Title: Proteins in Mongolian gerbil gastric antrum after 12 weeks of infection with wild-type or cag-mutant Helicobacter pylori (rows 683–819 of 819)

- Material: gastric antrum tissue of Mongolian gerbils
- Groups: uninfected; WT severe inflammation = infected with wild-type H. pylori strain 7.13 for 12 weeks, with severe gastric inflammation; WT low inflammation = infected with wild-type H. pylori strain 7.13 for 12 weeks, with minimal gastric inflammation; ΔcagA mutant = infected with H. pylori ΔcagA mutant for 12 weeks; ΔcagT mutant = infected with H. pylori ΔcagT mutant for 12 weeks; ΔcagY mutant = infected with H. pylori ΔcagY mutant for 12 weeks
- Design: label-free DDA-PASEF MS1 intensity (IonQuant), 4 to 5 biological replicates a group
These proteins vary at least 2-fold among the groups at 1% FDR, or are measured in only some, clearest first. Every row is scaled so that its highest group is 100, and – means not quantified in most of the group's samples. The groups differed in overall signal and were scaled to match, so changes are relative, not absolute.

- XP_021494505.1 subunit gamma-1 [uninfected = 67, WT severe inflammation = 100, WT low inflammation = 61, ΔcagA mutant = 52, ΔcagT mutant = 66, ΔcagY mutant = 47]
- XP_021506857.1 proton ATPase subunit D [uninfected = 60, WT severe inflammation = 100, WT low inflammation = 41, ΔcagA mutant = 36, ΔcagT mutant = 47, ΔcagY mutant = –]
- XP_021503394.1 beta-1 [uninfected = 48, WT severe inflammation = 37, WT low inflammation = 65, ΔcagA mutant = 86, ΔcagT mutant = 48, ΔcagY mutant = 100]
- XP_021514329.1 isoform X11 [uninfected = 62, WT severe inflammation = 42, WT low inflammation = 80, ΔcagA mutant = 89, ΔcagT mutant = 74, ΔcagY mutant = 100]
- XP_021487344.1 S-transferase Mu 1 [uninfected = 90, WT severe inflammation = 43, WT low inflammation = 74, ΔcagA mutant = 88, ΔcagT mutant = 96, ΔcagY mutant = 100]
- XP_021489296.1 isoform X1 [uninfected = 56, WT severe inflammation = –, WT low inflammation = 50, ΔcagA mutant = 71, ΔcagT mutant = 100, ΔcagY mutant = 50]
- XP_021484170.1 partial [uninfected = 82, WT severe inflammation = 39, WT low inflammation = 62, ΔcagA mutant = 58, ΔcagT mutant = 100, ΔcagY mutant = 80]
- XP_021514186.1 hydratase [uninfected = 100, WT severe inflammation = 42, WT low inflammation = 73, ΔcagA mutant = 55, ΔcagT mutant = 75, ΔcagY mutant = 67]
- XP_021515925.1 domain and FG repeat-containing protein 1 isoform X1 [uninfected = 54, WT severe inflammation = 100, WT low inflammation = 60, ΔcagA mutant = 44, ΔcagT mutant = 50, ΔcagY mutant = 40]
- XP_021488771.1 triphosphate diphosphohydrolase 1 [uninfected = 40, WT severe inflammation = 100, WT low inflammation = 38, ΔcagA mutant = 49, ΔcagT mutant = 42, ΔcagY mutant = 41]
- XP_021506833.1 cytidylyltransferase 2 [uninfected = 62, WT severe inflammation = 43, WT low inflammation = 66, ΔcagA mutant = 78, ΔcagT mutant = 66, ΔcagY mutant = 100]
- XP_021511433.1 [Meriones unguiculatus] [uninfected = 66, WT severe inflammation = 38, WT low inflammation = 62, ΔcagA mutant = 88, ΔcagT mutant = 88, ΔcagY mutant = 100]
- XP_021517448.1 beta-like protein 2 isoform X1 [uninfected = 72, WT severe inflammation = 100, WT low inflammation = 94, ΔcagA mutant = 43, ΔcagT mutant = 72, ΔcagY mutant = 39]
- XP_021506877.1 growth factor-beta-induced protein ig-h3 [uninfected = 61, WT severe inflammation = 38, WT low inflammation = 58, ΔcagA mutant = 92, ΔcagT mutant = 51, ΔcagY mutant = 100]
- XP_021481974.1 partial [uninfected = 90, WT severe inflammation = 38, WT low inflammation = 78, ΔcagA mutant = 90, ΔcagT mutant = 100, ΔcagY mutant = 91]
- XP_021491390.1 [Meriones unguiculatus] [uninfected = 100, WT severe inflammation = 42, WT low inflammation = 68, ΔcagA mutant = 66, ΔcagT mutant = 69, ΔcagY mutant = 90]
- XP_021515736.1 protein 2/3 complex subunit 1B [uninfected = 49, WT severe inflammation = 100, WT low inflammation = 51, ΔcagA mutant = 53, ΔcagT mutant = 54, ΔcagY mutant = 49]
- XP_021496287.1 pyrophosphorylase isoform X1 [uninfected = 67, WT severe inflammation = 100, WT low inflammation = 49, ΔcagA mutant = 42, ΔcagT mutant = 38, ΔcagY mutant = –]
- XP_021498540.1 complex subunit SSRP1 [uninfected = 53, WT severe inflammation = 100, WT low inflammation = 73, ΔcagA mutant = 39, ΔcagT mutant = 51, ΔcagY mutant = –]
- XP_021515912.1 anhydrase 13 isoform X1 [uninfected = 100, WT severe inflammation = 38, WT low inflammation = –, ΔcagA mutant = –, ΔcagT mutant = –, ΔcagY mutant = –]
- XP_021487885.1 factor 1 X-type isoform X1 [uninfected = 50, WT severe inflammation = –, WT low inflammation = 38, ΔcagA mutant = 61, ΔcagT mutant = 70, ΔcagY mutant = 100]
- XP_021511914.1 transfer flavoprotein subunit alpha [uninfected = 100, WT severe inflammation = 46, WT low inflammation = 87, ΔcagA mutant = 70, ΔcagT mutant = 96, ΔcagY mutant = 81]
- XP_021493011.1 and LIM domain protein 4 isoform X1 [uninfected = 100, WT severe inflammation = 30, WT low inflammation = 18, ΔcagA mutant = –, ΔcagT mutant = 26, ΔcagY mutant = –]
- XP_021509210.1 isoform X1 [uninfected = 48, WT severe inflammation = –, WT low inflammation = 44, ΔcagA mutant = 73, ΔcagT mutant = 53, ΔcagY mutant = 100]
- XP_021503774.1 ligase [uninfected = 53, WT severe inflammation = 100, WT low inflammation = 66, ΔcagA mutant = 68, ΔcagT mutant = 59, ΔcagY mutant = 48]
- XP_021517331.1 [Meriones unguiculatus] [uninfected = 53, WT severe inflammation = 49, WT low inflammation = 57, ΔcagA mutant = 64, ΔcagT mutant = 46, ΔcagY mutant = 100]
- XP_021505157.1 phosphatase 2B catalytic subunit alpha isoform [uninfected = 48, WT severe inflammation = 100, WT low inflammation = 54, ΔcagA mutant = 42, ΔcagT mutant = 58, ΔcagY mutant = 41]
- XP_021486586.1 reductase [uninfected = 81, WT severe inflammation = 39, WT low inflammation = 89, ΔcagA mutant = 73, ΔcagT mutant = 100, ΔcagY mutant = 63]
- XP_021500305.1 RhoGEF and pleckstrin domain-containing protein 1 isoform X1 [uninfected = 59, WT severe inflammation = 43, WT low inflammation = 57, ΔcagA mutant = 78, ΔcagT mutant = 70, ΔcagY mutant = 100]
- XP_021500168.1 cell adhesion molecule [uninfected = –, WT severe inflammation = 100, WT low inflammation = 36, ΔcagA mutant = –, ΔcagT mutant = –, ΔcagY mutant = –]
- XP_021517567.1 protein 1 [uninfected = 38, WT severe inflammation = 100, WT low inflammation = 46, ΔcagA mutant = 33, ΔcagT mutant = 29, ΔcagY mutant = –]
- XP_021502150.1 alpha-1 [uninfected = 95, WT severe inflammation = 50, WT low inflammation = 77, ΔcagA mutant = 79, ΔcagT mutant = 100, ΔcagY mutant = 79]
- XP_021517208.1 and metalloproteinase domain-containing protein 17 isoform X1 [uninfected = –, WT severe inflammation = 100, WT low inflammation = 40, ΔcagA mutant = –, ΔcagT mutant = –, ΔcagY mutant = –]
- XP_021519137.1 chain-associated membrane protein 1 [uninfected = 52, WT severe inflammation = 100, WT low inflammation = 55, ΔcagA mutant = 48, ΔcagT mutant = 55, ΔcagY mutant = 43]
- XP_021496499.1 protein 5 [uninfected = 65, WT severe inflammation = 100, WT low inflammation = 77, ΔcagA mutant = 63, ΔcagT mutant = 73, ΔcagY mutant = 42]
- XP_021518326.1 progesterone receptor component 1 [uninfected = 80, WT severe inflammation = 50, WT low inflammation = 77, ΔcagA mutant = 100, ΔcagT mutant = 100, ΔcagY mutant = 99]
- XP_021517373.1 N-tetradecanoyltransferase 2 isoform X1 [uninfected = –, WT severe inflammation = 100, WT low inflammation = 42, ΔcagA mutant = –, ΔcagT mutant = –, ΔcagY mutant = –]
- XP_021507112.1 division cycle and apoptosis regulator protein 1 [uninfected = 68, WT severe inflammation = 100, WT low inflammation = 63, ΔcagA mutant = 57, ΔcagT mutant = 64, ΔcagY mutant = 45]
- XP_021511553.1 [uninfected = 43, WT severe inflammation = 100, WT low inflammation = 56, ΔcagA mutant = 42, ΔcagT mutant = 47, ΔcagY mutant = 44]
- XP_021496057.1 modulator 1 [uninfected = 82, WT severe inflammation = 100, WT low inflammation = 84, ΔcagA mutant = 58, ΔcagT mutant = 79, ΔcagY mutant = 48]
- XP_021507721.1 phosphatase 1 [uninfected = 100, WT severe inflammation = 54, WT low inflammation = 80, ΔcagA mutant = 41, ΔcagT mutant = 66, ΔcagY mutant = 40]
- XP_021498133.1 protein isoform X1 [uninfected = 57, WT severe inflammation = 100, WT low inflammation = 41, ΔcagA mutant = 80, ΔcagT mutant = 52, ΔcagY mutant = 68]
- XP_021491254.1 La protein [uninfected = 59, WT severe inflammation = 100, WT low inflammation = 57, ΔcagA mutant = 53, ΔcagT mutant = 64, ΔcagY mutant = 46]
- XP_021492866.1 Fe-S cluster assembly factor NUBP2 isoform X1 [uninfected = 92, WT severe inflammation = 100, WT low inflammation = 92, ΔcagA mutant = 43, ΔcagT mutant = 59, ΔcagY mutant = –]
- XP_021504578.1 oligopeptidase [uninfected = 80, WT severe inflammation = 100, WT low inflammation = 82, ΔcagA mutant = 84, ΔcagT mutant = 75, ΔcagY mutant = 47]
- XP_021513117.1 [Meriones unguiculatus] [uninfected = 57, WT severe inflammation = 100, WT low inflammation = 67, ΔcagA mutant = 44, ΔcagT mutant = 54, ΔcagY mutant = –]
- XP_021507656.1 complex protein LAMTOR1 isoform X1 [uninfected = 62, WT severe inflammation = 100, WT low inflammation = 66, ΔcagA mutant = 42, ΔcagT mutant = 54, ΔcagY mutant = 59]
- XP_021511975.1 isoform X1 [uninfected = 69, WT severe inflammation = 53, WT low inflammation = 50, ΔcagA mutant = 91, ΔcagT mutant = 63, ΔcagY mutant = 100]
- XP_021503900.1 activator protein Pur-beta [uninfected = 67, WT severe inflammation = 43, WT low inflammation = 59, ΔcagA mutant = 84, ΔcagT mutant = 62, ΔcagY mutant = 100]
- XP_021511536.1 ligase [uninfected = 66, WT severe inflammation = 100, WT low inflammation = 73, ΔcagA mutant = 64, ΔcagT mutant = 67, ΔcagY mutant = 48]
- XP_021504467.1 isoform X1 [uninfected = 60, WT severe inflammation = –, WT low inflammation = 30, ΔcagA mutant = 51, ΔcagT mutant = 100, ΔcagY mutant = 24]
- XP_021516766.1 protein-sorting-associated protein 36 [uninfected = 46, WT severe inflammation = 100, WT low inflammation = 46, ΔcagA mutant = –, ΔcagT mutant = 54, ΔcagY mutant = –]
- XP_021513608.1 thiolase [uninfected = 81, WT severe inflammation = 45, WT low inflammation = 70, ΔcagA mutant = 64, ΔcagT mutant = 100, ΔcagY mutant = 58]
- XP_021519395.1 nexin-2 [uninfected = 81, WT severe inflammation = 100, WT low inflammation = 74, ΔcagA mutant = 49, ΔcagT mutant = 71, ΔcagY mutant = 65]
- XP_021518856.1 dehydrogenase [ubiquinone] iron-sulfur protein 4 [uninfected = 48, WT severe inflammation = –, WT low inflammation = 27, ΔcagA mutant = 50, ΔcagT mutant = 42, ΔcagY mutant = 100]
- XP_021498492.1 protein 1 [uninfected = 75, WT severe inflammation = 46, WT low inflammation = 76, ΔcagA mutant = 86, ΔcagT mutant = 59, ΔcagY mutant = 100]
- XP_021508037.1 factor 3A subunit 1 [uninfected = 62, WT severe inflammation = 100, WT low inflammation = 64, ΔcagA mutant = 57, ΔcagT mutant = 61, ΔcagY mutant = 49]
- XP_021519114.1 protein Rab-5A [uninfected = 100, WT severe inflammation = 84, WT low inflammation = 77, ΔcagA mutant = 55, ΔcagT mutant = 83, ΔcagY mutant = 45]
- XP_021498583.1 delta-1 isoform X7 [uninfected = 100, WT severe inflammation = 49, WT low inflammation = 77, ΔcagA mutant = 75, ΔcagT mutant = 92, ΔcagY mutant = 76]
- XP_021503503.1 dehydrogenase [ubiquinone] 1 alpha subcomplex subunit 12 [uninfected = 100, WT severe inflammation = 49, WT low inflammation = 88, ΔcagA mutant = 68, ΔcagT mutant = 100, ΔcagY mutant = 75]
- XP_021486098.1 dehydrogenase [uninfected = 70, WT severe inflammation = 47, WT low inflammation = 56, ΔcagA mutant = 87, ΔcagT mutant = 70, ΔcagY mutant = 100]
- XP_021494620.1 domain-containing protein isoform X1 [uninfected = 100, WT severe inflammation = 91, WT low inflammation = 60, ΔcagA mutant = 48, ΔcagT mutant = 69, ΔcagY mutant = 46]
- XP_021496060.1 isoform X1 [uninfected = 69, WT severe inflammation = 49, WT low inflammation = 58, ΔcagA mutant = 79, ΔcagT mutant = 65, ΔcagY mutant = 100]
- XP_021501442.1 transport protein Sec23A [uninfected = 49, WT severe inflammation = 100, WT low inflammation = 71, ΔcagA mutant = 69, ΔcagT mutant = 78, ΔcagY mutant = 59]
- XP_021487193.1 4-epimerase [uninfected = 37, WT severe inflammation = 100, WT low inflammation = 53, ΔcagA mutant = –, ΔcagT mutant = 63, ΔcagY mutant = –]
- XP_021501012.1 protein SNF8 [uninfected = 55, WT severe inflammation = 100, WT low inflammation = 67, ΔcagA mutant = 50, ΔcagT mutant = 77, ΔcagY mutant = 48]
- XP_021507461.1 isoform X1 [uninfected = 100, WT severe inflammation = 48, WT low inflammation = 76, ΔcagA mutant = 72, ΔcagT mutant = 86, ΔcagY mutant = 70]
- XP_021510123.1 transporter 2 [uninfected = 100, WT severe inflammation = –, WT low inflammation = 29, ΔcagA mutant = 46, ΔcagT mutant = 68, ΔcagY mutant = 89]
- XP_021486549.1 DDI1 homolog 2 [uninfected = –, WT severe inflammation = 100, WT low inflammation = 53, ΔcagA mutant = –, ΔcagT mutant = –, ΔcagY mutant = –]
- XP_021483006.1 activator complex subunit 4-like [uninfected = 60, WT severe inflammation = –, WT low inflammation = 39, ΔcagA mutant = 94, ΔcagT mutant = 69, ΔcagY mutant = 100]
- XP_021514090.1 dehydrogenase-like oxidoreductase [uninfected = 34, WT severe inflammation = –, WT low inflammation = 28, ΔcagA mutant = 68, ΔcagT mutant = 55, ΔcagY mutant = 100]
- XP_021509718.1 [Meriones unguiculatus] [uninfected = –, WT severe inflammation = –, WT low inflammation = 44, ΔcagA mutant = 50, ΔcagT mutant = 74, ΔcagY mutant = 100]
- XP_021490878.1 8 domain-containing protein 1 [uninfected = –, WT severe inflammation = 38, WT low inflammation = 100, ΔcagA mutant = –, ΔcagT mutant = –, ΔcagY mutant = –]
- XP_021490891.1 embryonic nuclear protein 1 [uninfected = –, WT severe inflammation = –, WT low inflammation = –, ΔcagA mutant = 58, ΔcagT mutant = –, ΔcagY mutant = 100]
- XP_021513010.1 phosphatase 1 regulatory subunit 12C isoform X2 [uninfected = 53, WT severe inflammation = –, WT low inflammation = 52, ΔcagA mutant = 69, ΔcagT mutant = 72, ΔcagY mutant = 100]
- XP_021501999.1 protein KIAA1671 homolog isoform X1 [uninfected = –, WT severe inflammation = –, WT low inflammation = 75, ΔcagA mutant = 81, ΔcagT mutant = 66, ΔcagY mutant = 100]
- XP_021497239.1 transcription complex subunit 1 isoform X1 [uninfected = 100, WT severe inflammation = 77, WT low inflammation = 96, ΔcagA mutant = –, ΔcagT mutant = 83, ΔcagY mutant = –]
- XP_021503889.1 [Meriones unguiculatus] [uninfected = –, WT severe inflammation = 100, WT low inflammation = –, ΔcagA mutant = –, ΔcagT mutant = –, ΔcagY mutant = –]
- XP_021498245.1 repressor protein YY1 [uninfected = –, WT severe inflammation = 100, WT low inflammation = –, ΔcagA mutant = –, ΔcagT mutant = –, ΔcagY mutant = –]
- XP_021483468.1 [uninfected = –, WT severe inflammation = 100, WT low inflammation = –, ΔcagA mutant = –, ΔcagT mutant = –, ΔcagY mutant = –]
- XP_021517692.1 antimicrobial peptide [uninfected = –, WT severe inflammation = 100, WT low inflammation = –, ΔcagA mutant = –, ΔcagT mutant = –, ΔcagY mutant = –]
- XP_021511386.1 [uninfected = –, WT severe inflammation = 100, WT low inflammation = –, ΔcagA mutant = –, ΔcagT mutant = –, ΔcagY mutant = –]
- XP_021497501.1 [Meriones unguiculatus] [uninfected = –, WT severe inflammation = 100, WT low inflammation = –, ΔcagA mutant = –, ΔcagT mutant = –, ΔcagY mutant = –]
- XP_021519624.1 isoform X1 [uninfected = –, WT severe inflammation = 100, WT low inflammation = –, ΔcagA mutant = –, ΔcagT mutant = –, ΔcagY mutant = –]
- XP_021504648.1 domain-associated protein isoform X1 [uninfected = –, WT severe inflammation = 100, WT low inflammation = –, ΔcagA mutant = –, ΔcagT mutant = –, ΔcagY mutant = –]
- XP_021512083.1 GTPase-activating protein 4 isoform X1 [uninfected = –, WT severe inflammation = 100, WT low inflammation = –, ΔcagA mutant = –, ΔcagT mutant = –, ΔcagY mutant = –]
- XP_021489477.1 protein 1 isoform X1 [uninfected = –, WT severe inflammation = 100, WT low inflammation = –, ΔcagA mutant = –, ΔcagT mutant = –, ΔcagY mutant = –]
- XP_021500267.1 [Meriones unguiculatus] [uninfected = –, WT severe inflammation = 100, WT low inflammation = –, ΔcagA mutant = –, ΔcagT mutant = –, ΔcagY mutant = –]
- XP_021502760.1 affinity immunoglobulin gamma Fc region receptor II-like isoform X2 [uninfected = –, WT severe inflammation = 100, WT low inflammation = –, ΔcagA mutant = –, ΔcagT mutant = –, ΔcagY mutant = –]
- XP_021494435.1 B10 isoform X1 [uninfected = –, WT severe inflammation = 100, WT low inflammation = –, ΔcagA mutant = –, ΔcagT mutant = –, ΔcagY mutant = –]
- XP_021486383.1 [uninfected = –, WT severe inflammation = 100, WT low inflammation = –, ΔcagA mutant = –, ΔcagT mutant = –, ΔcagY mutant = –]
- XP_021495067.1 ubiquitin-protein ligase RNF213 [uninfected = –, WT severe inflammation = 100, WT low inflammation = –, ΔcagA mutant = –, ΔcagT mutant = –, ΔcagY mutant = –]
- XP_021508901.1 alpha motif domain-containing protein 9-like [uninfected = –, WT severe inflammation = 100, WT low inflammation = –, ΔcagA mutant = –, ΔcagT mutant = –, ΔcagY mutant = –]
- XP_021507491.1 kinase isoform X1 [uninfected = –, WT severe inflammation = 100, WT low inflammation = –, ΔcagA mutant = –, ΔcagT mutant = –, ΔcagY mutant = –]
- XP_021500757.1 oxidase 2 [uninfected = –, WT severe inflammation = 100, WT low inflammation = –, ΔcagA mutant = –, ΔcagT mutant = –, ΔcagY mutant = –]
- XP_021491602.1 alpha-L [uninfected = –, WT severe inflammation = 100, WT low inflammation = –, ΔcagA mutant = –, ΔcagT mutant = –, ΔcagY mutant = –]
- XP_021510428.1 [Meriones unguiculatus] [uninfected = –, WT severe inflammation = 100, WT low inflammation = –, ΔcagA mutant = –, ΔcagT mutant = –, ΔcagY mutant = –]
- XP_021484610.1 phosphatase non-receptor type substrate 1 isoform X1 [uninfected = –, WT severe inflammation = 100, WT low inflammation = –, ΔcagA mutant = –, ΔcagT mutant = –, ΔcagY mutant = –]
- XP_021491299.1 kinase 10 [uninfected = –, WT severe inflammation = 100, WT low inflammation = –, ΔcagA mutant = –, ΔcagT mutant = –, ΔcagY mutant = –]
- XP_021487500.1 vav isoform X1 [uninfected = –, WT severe inflammation = 100, WT low inflammation = –, ΔcagA mutant = –, ΔcagT mutant = –, ΔcagY mutant = –]
- XP_021494040.1 metalloproteinase-9 [uninfected = –, WT severe inflammation = 100, WT low inflammation = –, ΔcagA mutant = –, ΔcagT mutant = –, ΔcagY mutant = –]
- XP_021507250.1 maintenance of chromosomes protein 4 [uninfected = –, WT severe inflammation = 100, WT low inflammation = –, ΔcagA mutant = –, ΔcagT mutant = –, ΔcagY mutant = –]
- XP_021517566.1 IMAP family member 8 [uninfected = –, WT severe inflammation = 100, WT low inflammation = –, ΔcagA mutant = –, ΔcagT mutant = –, ΔcagY mutant = –]
- XP_021505898.1 factor NF-kappa-B p100 subunit [uninfected = –, WT severe inflammation = 100, WT low inflammation = –, ΔcagA mutant = –, ΔcagT mutant = –, ΔcagY mutant = –]
- XP_021485233.1 subfamily A member 5 [uninfected = –, WT severe inflammation = 100, WT low inflammation = –, ΔcagA mutant = –, ΔcagT mutant = –, ΔcagY mutant = –]
- XP_021503914.1 myosin-Ig isoform X1 [uninfected = –, WT severe inflammation = 100, WT low inflammation = –, ΔcagA mutant = –, ΔcagT mutant = –, ΔcagY mutant = –]
- XP_021517124.1 protein 4 [uninfected = –, WT severe inflammation = 100, WT low inflammation = –, ΔcagA mutant = –, ΔcagT mutant = –, ΔcagY mutant = –]
- XP_021483743.1 anchor protein 2 isoform X1 [uninfected = –, WT severe inflammation = 100, WT low inflammation = –, ΔcagA mutant = –, ΔcagT mutant = –, ΔcagY mutant = –]
- XP_021517125.1 protein LOC110564147 isoform X1 [uninfected = –, WT severe inflammation = 100, WT low inflammation = –, ΔcagA mutant = –, ΔcagT mutant = –, ΔcagY mutant = –]
- XP_021504300.1 replication licensing factor MCM6 [uninfected = –, WT severe inflammation = 100, WT low inflammation = –, ΔcagA mutant = –, ΔcagT mutant = –, ΔcagY mutant = –]
- XP_021497606.1 interactor and substrate of PLK1 [uninfected = –, WT severe inflammation = 100, WT low inflammation = –, ΔcagA mutant = –, ΔcagT mutant = –, ΔcagY mutant = –]
- XP_021519335.1 G-like [uninfected = –, WT severe inflammation = 100, WT low inflammation = –, ΔcagA mutant = –, ΔcagT mutant = –, ΔcagY mutant = –]
- XP_021500580.1 subfamily A member 3 isoform X1 [uninfected = –, WT severe inflammation = 100, WT low inflammation = –, ΔcagA mutant = –, ΔcagT mutant = –, ΔcagY mutant = –]
- XP_021497045.1 guanine nucleotide triphosphate-binding protein 1-like [uninfected = –, WT severe inflammation = 100, WT low inflammation = –, ΔcagA mutant = –, ΔcagT mutant = –, ΔcagY mutant = –]
- XP_021494702.1 nucleoside phosphorylase [uninfected = –, WT severe inflammation = 100, WT low inflammation = –, ΔcagA mutant = –, ΔcagT mutant = –, ΔcagY mutant = –]
- XP_021486909.1 b-245 light chain [uninfected = –, WT severe inflammation = 100, WT low inflammation = –, ΔcagA mutant = –, ΔcagT mutant = –, ΔcagY mutant = –]
- XP_021482397.1 antigen-like [uninfected = –, WT severe inflammation = 100, WT low inflammation = –, ΔcagA mutant = –, ΔcagT mutant = –, ΔcagY mutant = –]
- XP_021485232.1 peptide transporter 1 [uninfected = –, WT severe inflammation = 100, WT low inflammation = –, ΔcagA mutant = –, ΔcagT mutant = –, ΔcagY mutant = –]
- XP_021494767.1 isoform X1 [uninfected = –, WT severe inflammation = 100, WT low inflammation = –, ΔcagA mutant = –, ΔcagT mutant = –, ΔcagY mutant = –]
- XP_021511805.1 isoform X1 [uninfected = –, WT severe inflammation = 100, WT low inflammation = –, ΔcagA mutant = –, ΔcagT mutant = –, ΔcagY mutant = –]
- XP_021482222.1 protein Rab-32 [uninfected = –, WT severe inflammation = 100, WT low inflammation = –, ΔcagA mutant = –, ΔcagT mutant = –, ΔcagY mutant = –]
- XP_021482603.1 homolog subfamily B member 12-like [uninfected = –, WT severe inflammation = 100, WT low inflammation = –, ΔcagA mutant = –, ΔcagT mutant = –, ΔcagY mutant = –]
- XP_021485651.1 protein 203-like [uninfected = –, WT severe inflammation = 100, WT low inflammation = –, ΔcagA mutant = –, ΔcagT mutant = –, ΔcagY mutant = –]
- XP_021511577.1 [uninfected = –, WT severe inflammation = 100, WT low inflammation = –, ΔcagA mutant = –, ΔcagT mutant = –, ΔcagY mutant = –]
- XP_021499267.1 kinase SYK isoform X1 [uninfected = –, WT severe inflammation = 100, WT low inflammation = –, ΔcagA mutant = –, ΔcagT mutant = –, ΔcagY mutant = –]
- XP_021500287.1 [uninfected = –, WT severe inflammation = 100, WT low inflammation = –, ΔcagA mutant = –, ΔcagT mutant = –, ΔcagY mutant = –]
- XP_021483790.1 syndrome protein [uninfected = –, WT severe inflammation = 100, WT low inflammation = –, ΔcagA mutant = –, ΔcagT mutant = –, ΔcagY mutant = –]
- XP_021497930.1 family homolog 3 [uninfected = –, WT severe inflammation = 100, WT low inflammation = –, ΔcagA mutant = –, ΔcagT mutant = –, ΔcagY mutant = –]
- XP_021509825.1 D4 isoform X1 [uninfected = –, WT severe inflammation = 100, WT low inflammation = –, ΔcagA mutant = –, ΔcagT mutant = –, ΔcagY mutant = –]
- XP_021493306.1 phosphatase non-receptor type 1 [uninfected = –, WT severe inflammation = 100, WT low inflammation = –, ΔcagA mutant = –, ΔcagT mutant = –, ΔcagY mutant = –]
- XP_021517121.1 protein 5-like [uninfected = –, WT severe inflammation = 100, WT low inflammation = –, ΔcagA mutant = –, ΔcagT mutant = –, ΔcagY mutant = –]
- XP_021520573.1 [Meriones unguiculatus] [uninfected = –, WT severe inflammation = 100, WT low inflammation = –, ΔcagA mutant = –, ΔcagT mutant = –, ΔcagY mutant = –]
- XP_021519473.1 bicarbonate cotransporter 3 [uninfected = –, WT severe inflammation = 100, WT low inflammation = –, ΔcagA mutant = –, ΔcagT mutant = –, ΔcagY mutant = –]
- XP_021490328.1 [ADP-ribose] polymerase 14 [uninfected = –, WT severe inflammation = 100, WT low inflammation = –, ΔcagA mutant = –, ΔcagT mutant = –, ΔcagY mutant = –]
- XP_021485780.1 GTPase 1-like [uninfected = –, WT severe inflammation = 100, WT low inflammation = –, ΔcagA mutant = –, ΔcagT mutant = –, ΔcagY mutant = –]
- XP_021487284.1 of cytokinesis protein 2 [uninfected = –, WT severe inflammation = 100, WT low inflammation = –, ΔcagA mutant = –, ΔcagT mutant = –, ΔcagY mutant = –]
- XP_021497802.1 recognition protein 1 [uninfected = –, WT severe inflammation = 100, WT low inflammation = –, ΔcagA mutant = –, ΔcagT mutant = –, ΔcagY mutant = –]